Proteome of uropathogenic Escherichia coli UTI89 lacking or overexpressing the tRNA prenyltransferase MiaA

MiaA adds a prenyl group to adenosine-37 of tRNAs that read codons starting with U, forming i6A, which MiaB then methylthiolates to ms2i6A. These modifications help keep the ribosome in frame and aid decoding. The extraintestinal pathogenic strain UTI89 was grown to mid-log phase in LB as the wild type, as a miaA deletion mutant, and carrying either an empty vector or a plasmid that expresses miaA from an IPTG-inducible promoter, with both plasmid strains induced with IPTG. The deletion is best compared with the wild type and the overexpressing strain with the empty-vector control.

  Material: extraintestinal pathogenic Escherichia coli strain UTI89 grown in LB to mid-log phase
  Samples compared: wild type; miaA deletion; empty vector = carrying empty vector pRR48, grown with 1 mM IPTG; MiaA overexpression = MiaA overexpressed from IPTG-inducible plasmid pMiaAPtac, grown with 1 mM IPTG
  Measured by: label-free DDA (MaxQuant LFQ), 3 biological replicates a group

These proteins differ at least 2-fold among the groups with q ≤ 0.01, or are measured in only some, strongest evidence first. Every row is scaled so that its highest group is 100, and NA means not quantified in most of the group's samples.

| gene name | accession | protein | wild type | miaA deletion | empty vector | MiaA overexpression |
| --- | --- | --- | --- | --- | --- | --- |
| miaA | Q1R389 | tRNA dimethylallyltransferase | <1 | NA | <1 | 100 |
| UTI89_C2268 | Q1RA78 | Dynamin-type G domain-containing protein | 30 | 100 | NA | 1 |
| slp | Q1R5B1 | Starvation induced outer membrane protein | 100 | 8 | 85 | 72 |
| ldhA | Q1RC13 | Fermentative D-lactate dehydrogenase, NAD-dependent | 97 | 78 | 100 | 12 |
| betB | Q1RFM2 | NAD/NADP-dependent betaine aldehyde dehydrogenase | 90 | 15 | 100 | 89 |
| UTI89_C4899 | Q1R2W2 | HTH LytTR-type domain-containing protein | 26 | 100 | 20 | 29 |
| UTI89_C1067 | Q1RDL3 | NAD(P)H dehydrogenase (quinone) | 99 | 23 | 100 | 97 |
| hflC | Q1R385 | Modulator of FtsH protease HflC | 93 | 29 | 100 | 92 |
| hflX | Q1R387 | GTPase HflX | 88 | 28 | 92 | 100 |
| hflK | Q1R386 | Protein HflK | 97 | 32 | 99 | 100 |
| deoA | Q1R261 | Thymidine phosphorylase | 100 | 17 | 78 | 72 |
| lrhA | Q1R9C7 | Probable transcriptional regulator LrhA | 14 | 100 | 18 | 15 |
| malP | Q1R5L7 | Alpha-1,4 glucan phosphorylase | 100 | 8 | 75 | 40 |
| ydiY | Q1RB73 | Uncharacterized protein | 20 | 100 | 18 | 26 |
| UTI89_C1556 | Q1RC80 | Putative DEOR-type transcriptional regulator | 27 | 100 | 30 | 32 |
| pheS | Q1RB81 | Phenylalanine--tRNA ligase alpha subunit | 39 | 100 | 39 | 43 |
| gpmA | Q1REH6 | 2,3-bisphosphoglycerate-dependent phosphoglycerate mutase | 81 | 40 | 86 | 100 |
| ygiM | Q1R6S6 | SH3b domain-containing protein | 17 | 100 | NA | 20 |
| argI | Q1R300 | Ornithine carbamoyltransferase | 100 | 21 | 95 | 90 |
| yegP | Q1R9Z1 | Uncharacterized protein | 100 | 26 | 61 | 63 |
| dps | Q1REB2 | DNA protection during starvation protein | 100 | 29 | 96 | 91 |
| lamB | Q1R3Q0 | Maltoporin | 100 | 14 | 62 | 43 |
| hfq | Q1R388 | RNA-binding protein Hfq | 100 | 35 | 89 | 84 |
| UTI89_C2371 | Q1R9X5 | Fructose-bisphosphate aldolase class 1 | 100 | 20 | 95 | 61 |
| pheT | Q1RB82 | Phenylalanine--tRNA ligase beta subunit | 50 | 100 | 45 | 44 |
| nfsA | Q1RE74 | Subunit of oxygen-insensitive NADPH nitroreductase | 40 | 100 | 51 | 52 |
| grxB | Q1RD93 | Glutaredoxin 2 | 93 | 29 | 100 | 84 |
| ompF | Q1RDS8 | Outer membrane protein F | 41 | 100 | 38 | 43 |
| yahK | Q1RFK4 | Hypothetical zinc-type alcohol dehydrogenase-like protein yahK | 100 | 31 | 87 | 75 |
| tyrS | Q1RBF8 | Tyrosine--tRNA ligase | 46 | 100 | 48 | 52 |
| ompT | Q1REZ8 | Outer membrane protein 3b (A), protease VII | 47 | 100 | 52 | 70 |
| gcvP | Q1R7C8 | Glycine dehydrogenase (decarboxylating) | 100 | 39 | 79 | 72 |
| galP | Q1R784 | Galactose-proton symporter | 85 | 100 | 27 | NA |
| arnA | Q1R9G0 | Bifunctional polymyxin resistance protein ArnA | 100 | 20 | 90 | 49 |
| aspC | Q1RDS9 | Aminotransferase | 73 | 100 | 69 | 44 |
| fliM | Q1RAJ6 | Flagellar motor switch protein FliM | 57 | 100 | 47 | 33 |
| deoB | Q1R260 | Phosphopentomutase | 100 | 49 | 94 | 94 |
| mdtK | Q1RBD2 | Multidrug resistance protein MdtK | 31 | 100 | NA | 32 |
| yciL | Q1RC99 | Pseudouridine synthase | 46 | 100 | 54 | 54 |
| thrA | Q1RGK2 | Bifunctional aspartokinase/homoserine dehydrogenase | 100 | NA | 63 | 30 |
| lysU | Q1R3D0 | Lysine--tRNA ligase | 100 | 42 | 92 | 74 |
| udp | Q1R486 | Uridine phosphorylase | 100 | 48 | 96 | 81 |
| neuE | Q1R748 | NeuE protein | 48 | 100 | 46 | 40 |
| gcvT | Q1R7C6 | Aminomethyltransferase | 100 | 34 | 94 | 70 |
| fliF | Q1RAK3 | Flagellar M-ring protein | 40 | 100 | 40 | 29 |
| dkgA | Q1R6Y5 | Bifunctional beta-keto ester reductase/2,5-diketo-D-gluconate reductase A | 86 | 36 | 100 | 90 |
| mtlA | Q1R4Z9 | PTS system mannitol-specific EIICBA component | 64 | 100 | 56 | 45 |
| glgA | Q1R5J7 | Glycogen synthase | 100 | 37 | 86 | 62 |
| metI | Q1RFZ0 | D-methionine transport system permease MetI | 42 | 100 | 42 | 37 |
| uxuA | Q1R2J3 | Mannonate dehydratase | 100 | 49 | 90 | 95 |
| pepN | Q1RDS5 | Aminopeptidase N | 100 | 49 | 93 | 78 |
| znuC | Q1RAS6 | Zinc import ATP-binding protein ZnuC | 41 | 100 | 41 | 43 |
| mglA | Q1R9S4 | Galactose/methyl galactoside import ATP-binding protein MglA | 74 | 100 | 37 | 39 |
| polA | Q1R450 | DNA polymerase I | 100 | 48 | 85 | 66 |
| yjiA | Q1R2F6 | CobW C-terminal domain-containing protein | 91 | 37 | 100 | 95 |
| metN | Q1RFY9 | Methionine import ATP-binding protein MetN | 50 | 100 | 50 | 46 |
| putP | Q1RDK1 | Sodium/proline symporter | 52 | 100 | 42 | 36 |
| ghrB | Q1R543 | Glyoxylate/hydroxypyruvate reductase B | 100 | 48 | 96 | 94 |
| stpA | Q1R833 | DNA-binding protein | 100 | 48 | 96 | 94 |
| yieF | Q1R4M1 | FMN_red domain-containing protein | 100 | 41 | 95 | 91 |
| tpiA | Q1R3Z9 | Triosephosphate isomerase | 95 | 49 | 100 | 100 |
| thrC | Q1RGK0 | Threonine synthase | 100 | 40 | 95 | 81 |
| yeaG | Q1RB09 | AAA_PrkA domain-containing protein | 100 | 31 | 70 | 69 |
| ubiC | Q1R3P7 | Chorismate pyruvate-lyase | 92 | 46 | 100 | 73 |
| ybaL | Q1RF57 | RCK N-terminal domain-containing protein | 47 | 100 | 64 | 37 |
| gsp | Q1R707 | Glutathionylspermidine synthase | 100 | 49 | 98 | 95 |
| pstS | Q1R4K7 | Phosphate-binding protein PstS | 76 | 31 | 100 | 78 |
| aldA | Q1RBZ9 | Aldehyde dehydrogenase A | 100 | 43 | 79 | 70 |
| ybcU | Q1RCX7 | Lambdoid prophage DLP12 Bor-like protein | 49 | 100 | 51 | 67 |
| pdxY | Q1RBF9 | Pyridoxal kinase PdxY | 76 | 49 | 78 | 100 |
| yjiY | Q1R2F4 | CstA N-terminal domain-containing protein | 100 | 43 | 76 | 61 |
| yhhK | Q1R5G8 | PanD regulatory factor | 92 | 49 | 85 | 100 |
| rfaG | Q1R4W2 | Lipopolysaccharide core biosynthesis glucosyltransferase I | 99 | 44 | 100 | 72 |
| acrB | Q1RF74 | Efflux pump membrane transporter | 73 | 100 | 58 | 50 |
| yhhX | Q1R5I7 | Putative oxidoreductase YhhX | 82 | 49 | 100 | 90 |
| speA | Q1R789 | Biosynthetic arginine decarboxylase | 62 | 100 | 62 | 50 |
| lpp | Q1RBB9 | Major outer membrane lipoprotein Lpp | 100 | 96 | 43 | 44 |
| yjdB | Q1R3E8 | Uncharacterized protein | 85 | 43 | 100 | 71 |
| kpsF | Q1R755 | Arabinose 5-phosphate isomerase | 68 | 100 | 54 | 50 |
| bfr | Q1R5Y6 | Bacterioferritin | 88 | 48 | 100 | 99 |
| elaB | Q1R9E7 | Uncharacterized protein | 100 | 49 | 93 | 84 |
| chuA | Q1R5A7 | Outer membrane hemin receptor ChuA | 100 | 45 | 79 | 60 |
| ycgK | Q1RCR8 | Protein YcgK | 45 | 100 | 52 | 45 |
| mdoH | Q1RDA9 | Glucans biosynthesis glucosyltransferase H | 87 | 100 | 71 | 48 |
| carA | Q1RGG8 | Carbamoyl-phosphate synthase small chain | 48 | 100 | 58 | 77 |
| ilvE | Q1R4G7 | Branched-chain-amino-acid aminotransferase | 100 | 47 | 76 | 74 |
| qor | Q1R3N7 | Qor subunit of quinone oxidoreductase | 100 | 50 | 92 | 96 |
| feoB | Q1R5M5 | Ferrous iron transport protein B | 77 | 56 | 100 | 44 |
| ychM | Q1RCN2 | Putative sulfate transporter YchM | 57 | 100 | 51 | 46 |
| UTI89_C4931 | Q1R2T0 | Putative response regulator | 91 | 50 | 95 | 100 |
| basR | Q1R3E9 | Transcriptional regulatory protein basR/PmrA | 92 | 47 | 100 | 94 |
| adhP | Q1RBU0 | Alcohol dehydrogenase, propanol-preferring | 100 | 44 | 76 | 61 |
| fliN | Q1RAJ5 | Flagellar motor switch protein FliN | 46 | 100 | NA | NA |
| hlyA | Q1R2T5 | Hemolysin A | 55 | 100 | 59 | 47 |
| uspA | Q1R5C1 | Universal stress protein | 86 | 49 | 100 | 98 |

MiaA is highest in the overexpressing strain, lower in the wild type and empty-vector strains, and not detected in the deletion. Without miaA, the RNA chaperone Hfq and the starvation proteins Dps and Slp fall to roughly a third or less of their highest levels, which fits earlier work showing that efficient translation of Hfq and the stress sigma factor RpoS needs MiaA. Several aminoacyl-tRNA ligases, including both phenylalanine-tRNA ligase subunits and tyrosine-tRNA ligase, peak in the deletion.